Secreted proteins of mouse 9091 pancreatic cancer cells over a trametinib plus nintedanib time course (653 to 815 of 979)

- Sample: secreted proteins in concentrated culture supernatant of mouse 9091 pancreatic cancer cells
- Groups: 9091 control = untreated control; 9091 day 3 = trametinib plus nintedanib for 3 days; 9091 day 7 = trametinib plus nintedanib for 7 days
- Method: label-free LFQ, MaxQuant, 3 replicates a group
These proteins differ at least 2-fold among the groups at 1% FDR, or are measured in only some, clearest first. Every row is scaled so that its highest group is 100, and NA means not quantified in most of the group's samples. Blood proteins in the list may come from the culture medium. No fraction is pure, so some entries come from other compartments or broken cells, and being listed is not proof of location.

- Impdh2 [P24547]; 9091 control = 100, 9091 day 3 = 48, 9091 day 7 = 45
- Khsrp [Q3U0V1]; 9091 control = 30, 9091 day 3 = 66, 9091 day 7 = 100
- Thop1 [Q8C1A5]; 9091 control = 47, 9091 day 3 = 97, 9091 day 7 = 100
- Q80UB0, Testin-2; 9091 control = 100, 9091 day 3 = 50, 9091 day 7 = 32
- Prdx2 [Q61171]; 9091 control = 47, 9091 day 3 = 100, 9091 day 7 = 87
- Mtap [Q9CQ65]; 9091 control = 45, 9091 day 3 = 100, 9091 day 7 = 67
- Phactr4 [Q501J7]; 9091 control = 100, 9091 day 3 = 53, 9091 day 7 = 36
- Fbln7 [Q501P1]; 9091 control = NA, 9091 day 3 = 37, 9091 day 7 = 100
- Nudt21 [Q9CQF3]; 9091 control = 27, 9091 day 3 = 86, 9091 day 7 = 100
- Vps4b [P46467]; 9091 control = 39, 9091 day 3 = 94, 9091 day 7 = 100
- Cyb5a [P56395]; 9091 control = 53, 9091 day 3 = 43, 9091 day 7 = 100
- Nrp1 [P97333]; 9091 control = 41, 9091 day 3 = 99, 9091 day 7 = 100
- Efna5 [O08543]; 9091 control = 43, 9091 day 3 = 81, 9091 day 7 = 100
- Col1a1 [P11087]; 9091 control = 41, 9091 day 3 = 94, 9091 day 7 = 100
- Lsm6 [P62313]; 9091 control = 41, 9091 day 3 = 100, 9091 day 7 = 62
- Diaph1 [O08808]; 9091 control = 100, 9091 day 3 = 96, 9091 day 7 = 44
- Cyb5r3 [Q9DCN2]; 9091 control = 100, 9091 day 3 = 43, 9091 day 7 = 92
- Akr1c14 [Q91WT7]; 9091 control = NA, 9091 day 3 = 42, 9091 day 7 = 100
- Acot7 [Q91V12]; 9091 control = 100, 9091 day 3 = 67, 9091 day 7 = 43
- Larp1 [Q6ZQ58]; 9091 control = 100, 9091 day 3 = 44, 9091 day 7 = 37
- Gorasp2 [Q99JX3]; 9091 control = 35, 9091 day 3 = 58, 9091 day 7 = 100
- Ocln [Q61146]; 9091 control = 100, 9091 day 3 = 37, 9091 day 7 = 58
- Ctbp2 [P56546]; 9091 control = 32, 9091 day 3 = 83, 9091 day 7 = 100
- Ncstn [P57716]; 9091 control = 31, 9091 day 3 = 48, 9091 day 7 = 100
- Nans [Q99J77]; 9091 control = 44, 9091 day 3 = 100, 9091 day 7 = 74
- Sf3b1 [Q99NB9]; 9091 control = 39, 9091 day 3 = 88, 9091 day 7 = 100
- Ubl5 [Q9EPV8]; 9091 control = 35, 9091 day 3 = 100, 9091 day 7 = 93
- Golim4 [Q8BXA1]; 9091 control = 100, 9091 day 3 = 36, 9091 day 7 = 48
- Gm2a [Q60648]; 9091 control = 41, 9091 day 3 = 73, 9091 day 7 = 100
- S100a10 [P08207]; 9091 control = 100, 9091 day 3 = 38, 9091 day 7 = 67
- Nudt4/Nudt11/Nudt10 [Q8R2U6]; 9091 control = 38, 9091 day 3 = 100, 9091 day 7 = 85
- Cd47 [Q61735]; 9091 control = 100, 9091 day 3 = 37, 9091 day 7 = 42
- Parp3 [Q3ULW8]; 9091 control = 31, 9091 day 3 = 47, 9091 day 7 = 100
- Nae1 [Q8VBW6]; 9091 control = 44, 9091 day 3 = 100, 9091 day 7 = 84
- Rnf13 [O54965]; 9091 control = 37, 9091 day 3 = 45, 9091 day 7 = 100
- Fasn [P19096]; 9091 control = 58, 9091 day 3 = 100, 9091 day 7 = 48
- Aox1 [O54754]; 9091 control = 38, 9091 day 3 = 100, 9091 day 7 = 81
- Gnpda2 [Q9CRC9]; 9091 control = 36, 9091 day 3 = 100, 9091 day 7 = 78
- Pcdhgc3 [Q91XX1]; 9091 control = 43, 9091 day 3 = 100, 9091 day 7 = 89
- Slc38a2 [Q8CFE6]; 9091 control = 100, 9091 day 3 = 81, 9091 day 7 = 25
- Nedd4 [P46935]; 9091 control = 100, 9091 day 3 = 49, 9091 day 7 = 55
- Cavin2 [Q63918]; 9091 control = 100, 9091 day 3 = 45, 9091 day 7 = 72
- Scrn2 [Q8VCA8]; 9091 control = 40, 9091 day 3 = 90, 9091 day 7 = 100
- Ddx5 [Q61656]; 9091 control = 37, 9091 day 3 = 77, 9091 day 7 = 100
- Cd151 [O35566]; 9091 control = 100, 9091 day 3 = 73, 9091 day 7 = 29
- Qtrt2 [B8ZXI1]; 9091 control = 100, 9091 day 3 = 29, 9091 day 7 = NA
- Lsm4 [Q9QXA5]; 9091 control = 42, 9091 day 3 = 100, 9091 day 7 = 74
- Eif4e [P63073]; 9091 control = 40, 9091 day 3 = 100, 9091 day 7 = 59
- Hsp90b1 [P08113]; 9091 control = 100, 9091 day 3 = 50, 9091 day 7 = 93
- Rbpj [P31266]; 9091 control = 100, 9091 day 3 = 38, 9091 day 7 = 50
- Lipa [Q9Z0M5]; 9091 control = 100, 9091 day 3 = 47, 9091 day 7 = 50
- Atp2b1 [G5E829]; 9091 control = 100, 9091 day 3 = 38, 9091 day 7 = 47
- Eif5 [P59325]; 9091 control = 100, 9091 day 3 = 62, 9091 day 7 = 43
- Nr1h3 [Q9Z0Y9]; 9091 control = 100, 9091 day 3 = 41, 9091 day 7 = 46
- Plod2 [Q9R0B9]; 9091 control = 42, 9091 day 3 = 50, 9091 day 7 = 100
- Rps5 [P97461]; 9091 control = 100, 9091 day 3 = 45, 9091 day 7 = 42
- Pdgfc [Q8CI19]; 9091 control = 100, 9091 day 3 = 62, 9091 day 7 = 49
- Klc4 [Q9DBS5]; 9091 control = 100, 9091 day 3 = 41, 9091 day 7 = 45
- Grpel1 [Q99LP6]; 9091 control = 100, 9091 day 3 = 35, 9091 day 7 = 55
- Sqstm1 [Q64337]; 9091 control = 100, 9091 day 3 = 41, 9091 day 7 = 31
- Itgbl1 [Q8VDV0]; 9091 control = 30, 9091 day 3 = 100, 9091 day 7 = 88
- Ccl9 [P51670]; 9091 control = 92, 9091 day 3 = 100, 9091 day 7 = 38
- Cstf1 [Q99LC2]; 9091 control = 38, 9091 day 3 = 100, 9091 day 7 = 91
- Pdcl3 [Q8BVF2]; 9091 control = 100, 9091 day 3 = 47, 9091 day 7 = 48
- Mtrex [Q9CZU3]; 9091 control = 33, 9091 day 3 = 86, 9091 day 7 = 100
- Sf3b2 [Q3UJB0]; 9091 control = 43, 9091 day 3 = 75, 9091 day 7 = 100
- Ggps1 [Q9WTN0]; 9091 control = 40, 9091 day 3 = 71, 9091 day 7 = 100
- Cobll1 [Q3UMF0]; 9091 control = 100, 9091 day 3 = 46, 9091 day 7 = 48
- Unc5b [Q8K1S3]; 9091 control = 100, 9091 day 3 = 55, 9091 day 7 = 48
- Paip1 [Q8VE62]; 9091 control = 41, 9091 day 3 = 100, 9091 day 7 = 89
- Gdi1 [P50396]; 9091 control = 50, 9091 day 3 = 87, 9091 day 7 = 100
- Pcdhga7 [Q6DD96]; 9091 control = 100, 9091 day 3 = 48, 9091 day 7 = 35
- Pck2 [Q8BH04]; 9091 control = 32, 9091 day 3 = 80, 9091 day 7 = 100
- Casp3 [P70677]; 9091 control = 100, 9091 day 3 = 77, 9091 day 7 = 48
- Hs1bp3 [Q3TC93]; 9091 control = 44, 9091 day 3 = 100, 9091 day 7 = 86
- Scarb2 [O35114]; 9091 control = 29, 9091 day 3 = 47, 9091 day 7 = 100
- Plac9 [Q8K262]; 9091 control = 100, 9091 day 3 = 37, 9091 day 7 = 54
- Fyb1 [O35601]; 9091 control = 100, 9091 day 3 = 30, 9091 day 7 = NA
- Snx9 [Q91VH2]; 9091 control = 46, 9091 day 3 = 89, 9091 day 7 = 100
- Nadk [P58058]; 9091 control = 100, 9091 day 3 = 41, 9091 day 7 = 35
- Nectin2 [P32507]; 9091 control = 33, 9091 day 3 = 73, 9091 day 7 = 100
- Rpl18 [P35980]; 9091 control = 100, 9091 day 3 = 43, 9091 day 7 = 50
- B3GNT2 [Q9Z222]; 9091 control = 100, 9091 day 3 = 58, 9091 day 7 = 44
- Pla2g4a [P47713]; 9091 control = 100, 9091 day 3 = 47, 9091 day 7 = 41
- Tuba4a [P68368]; 9091 control = 100, 9091 day 3 = 57, 9091 day 7 = 42
- Hmgn3 [Q9DCB1]; 9091 control = 37, 9091 day 3 = 39, 9091 day 7 = 100
- Cnpy4 [Q8BQ47]; 9091 control = 50, 9091 day 3 = 45, 9091 day 7 = 100
- Glrx [Q9QUH0]; 9091 control = 41, 9091 day 3 = 100, 9091 day 7 = 92
- Cadm2 [Q8BLQ9]; 9091 control = 40, 9091 day 3 = 58, 9091 day 7 = 100
- Gale [Q8R059]; 9091 control = 39, 9091 day 3 = 100, 9091 day 7 = 86
- Tor3a [Q9ER38]; 9091 control = 100, 9091 day 3 = 48, 9091 day 7 = 40
- Mpp1 [P70290]; 9091 control = 100, 9091 day 3 = 45, 9091 day 7 = 43
- Son [Q9QX47]; 9091 control = 100, 9091 day 3 = 47, 9091 day 7 = 40
- Akr1a1 [Q9JII6]; 9091 control = 49, 9091 day 3 = 82, 9091 day 7 = 100
- Slpi [P97430]; 9091 control = 100, 9091 day 3 = 37, 9091 day 7 = NA
- Dclk1 [Q9JLM8]; 9091 control = 40, 9091 day 3 = 65, 9091 day 7 = 100
- Slc2a1 [P17809]; 9091 control = 100, 9091 day 3 = 31, 9091 day 7 = NA
- Gart [Q64737]; 9091 control = 100, 9091 day 3 = 72, 9091 day 7 = 47
- Ddx39b [Q9Z1N5]; 9091 control = 49, 9091 day 3 = 100, 9091 day 7 = 78
- Gfpt1 [P47856]; 9091 control = 100, 9091 day 3 = 80, 9091 day 7 = 46
- Ago2 [Q8CJG0]; 9091 control = 46, 9091 day 3 = 100, 9091 day 7 = 66
- Dync2h1 [Q45VK7]; 9091 control = 100, 9091 day 3 = 39, 9091 day 7 = 40
- Usp15 [Q8R5H1]; 9091 control = 100, 9091 day 3 = 61, 9091 day 7 = 37
- Mapre2 [Q8R001]; 9091 control = 62, 9091 day 3 = 34, 9091 day 7 = 100
- Magohb/Magoh [Q9CQL1]; 9091 control = 47, 9091 day 3 = 100, 9091 day 7 = 80
- Psme2 [P97372]; 9091 control = 46, 9091 day 3 = 100, 9091 day 7 = 68
- Nudt2 [P56380]; 9091 control = 41, 9091 day 3 = 100, 9091 day 7 = 74
- Gatd3 [Q9D172]; 9091 control = 37, 9091 day 3 = 61, 9091 day 7 = 100
- Slc25a24 [Q8BMD8]; 9091 control = 100, 9091 day 3 = 37, 9091 day 7 = 85
- Tulp3 [O88413]; 9091 control = 78, 9091 day 3 = 38, 9091 day 7 = 100
- Atp1a1 [Q8VDN2]; 9091 control = 100, 9091 day 3 = 36, 9091 day 7 = 59
- Anxa2 [P07356]; 9091 control = 100, 9091 day 3 = 37, 9091 day 7 = 65
- Gapdh [P16858]; 9091 control = 49, 9091 day 3 = 100, 9091 day 7 = 71
- Adprs [Q8CG72]; 9091 control = 47, 9091 day 3 = 98, 9091 day 7 = 100
- Klc1 [O88447]; 9091 control = 100, 9091 day 3 = 48, 9091 day 7 = 49
- Pafah1b3 [Q61205]; 9091 control = 46, 9091 day 3 = 100, 9091 day 7 = 87
- Ptbp1 [P17225]; 9091 control = 42, 9091 day 3 = 100, 9091 day 7 = 92
- Nasp [Q99MD9]; 9091 control = 100, 9091 day 3 = 73, 9091 day 7 = 45
- Coro7 [Q9D2V7]; 9091 control = 31, 9091 day 3 = 100, 9091 day 7 = 82
- Rdx [P26043]; 9091 control = 71, 9091 day 3 = 49, 9091 day 7 = 100
- Plin3 [Q9DBG5]; 9091 control = 45, 9091 day 3 = 100, 9091 day 7 = 97
- Copb2 [O55029]; 9091 control = 50, 9091 day 3 = 100, 9091 day 7 = 97
- Extl2 [Q9ES89]; 9091 control = 100, 9091 day 3 = 47, 9091 day 7 = 60
- Ethe1 [Q9DCM0]; 9091 control = 41, 9091 day 3 = 85, 9091 day 7 = 100
- Srsf6 [Q3TWW8]; 9091 control = 100, 9091 day 3 = 40, 9091 day 7 = 96
- Metrn [Q8C1Q4]; 9091 control = 100, 9091 day 3 = 39, 9091 day 7 = NA
- Gsn [P13020]; 9091 control = 49, 9091 day 3 = 99, 9091 day 7 = 100
- Eif2b3 [B1AUN3]; 9091 control = 40, 9091 day 3 = 100, 9091 day 7 = 69
- Dcaf8 [Q8N7N5]; 9091 control = 42, 9091 day 3 = 100, 9091 day 7 = 80
- Atp6v1g1 [Q9CR51]; 9091 control = 42, 9091 day 3 = 63, 9091 day 7 = 100
- Cant1 [Q8VCF1]; 9091 control = 100, 9091 day 3 = 52, 9091 day 7 = 48
- Bcat2 [O35855]; 9091 control = 32, 9091 day 3 = 46, 9091 day 7 = 100
- Ecm2 [Q5FW85]; 9091 control = NA, 9091 day 3 = 38, 9091 day 7 = 100
- Bsg [P18572]; 9091 control = 100, 9091 day 3 = 38, 9091 day 7 = 54
- Setd7 [Q8VHL1]; 9091 control = 38, 9091 day 3 = 100, 9091 day 7 = 86
- Try10 [Q792Z1]; 9091 control = 100, 9091 day 3 = 44, 9091 day 7 = 81
- Hfe [P70387]; 9091 control = NA, 9091 day 3 = 36, 9091 day 7 = 100
- Kirrel1 [Q80W68]; 9091 control = 100, 9091 day 3 = 49, 9091 day 7 = 59
- Cdc37 [Q61081]; 9091 control = 100, 9091 day 3 = 68, 9091 day 7 = 48
- Dld [O08749]; 9091 control = 42, 9091 day 3 = 45, 9091 day 7 = 100
- Mt2 [P02798]; 9091 control = 46, 9091 day 3 = 100, 9091 day 7 = 55
- Nup37 [Q9CWU9]; 9091 control = 100, 9091 day 3 = 45, 9091 day 7 = 64
- Lamtor5 [Q9D1L9]; 9091 control = 57, 9091 day 3 = 46, 9091 day 7 = 100
- Cbx5 [Q61686]; 9091 control = 44, 9091 day 3 = 59, 9091 day 7 = 100
- Sh3glb1 [Q9JK48]; 9091 control = 100, 9091 day 3 = 46, 9091 day 7 = 43
- Rbmxl1 [Q91VM5]; 9091 control = 46, 9091 day 3 = 84, 9091 day 7 = 100
- Crtap [Q9CYD3]; 9091 control = 100, 9091 day 3 = 42, 9091 day 7 = 75
- Tgfb1 [P04202]; 9091 control = 100, 9091 day 3 = 40, 9091 day 7 = 39
- Dcps [Q9DAR7]; 9091 control = 46, 9091 day 3 = 100, 9091 day 7 = 83
- Mad2l1 [Q9Z1B5]; 9091 control = 100, 9091 day 3 = 41, 9091 day 7 = NA
- Tpr [F6ZDS4]; 9091 control = 39, 9091 day 3 = 49, 9091 day 7 = 100
- Wdr5 [P61965]; 9091 control = 38, 9091 day 3 = 74, 9091 day 7 = 100
- Rpl27 [P61358]; 9091 control = 100, 9091 day 3 = 51, 9091 day 7 = 46
- Vamp8 [O70404]; 9091 control = 100, 9091 day 3 = 39, 9091 day 7 = 74
- Spn [P15702]; 9091 control = 100, 9091 day 3 = NA, 9091 day 7 = 35
- Nap1l1 [P28656]; 9091 control = 100, 9091 day 3 = 62, 9091 day 7 = 45
- Paics [Q9DCL9]; 9091 control = 100, 9091 day 3 = 99, 9091 day 7 = 46
- Adh1 [P00329]; 9091 control = NA, 9091 day 3 = 44, 9091 day 7 = 100
- Pml [Q60953]; 9091 control = 40, 9091 day 3 = 70, 9091 day 7 = 100
- Matn2 [O08746]; 9091 control = 49, 9091 day 3 = 82, 9091 day 7 = 100
- Nit1 [Q8VDK1]; 9091 control = 49, 9091 day 3 = 100, 9091 day 7 = 93
- Dbn1 [Q9QXS6]; 9091 control = 44, 9091 day 3 = 53, 9091 day 7 = 100
- Snrpd1 [P62315]; 9091 control = 43, 9091 day 3 = 82, 9091 day 7 = 100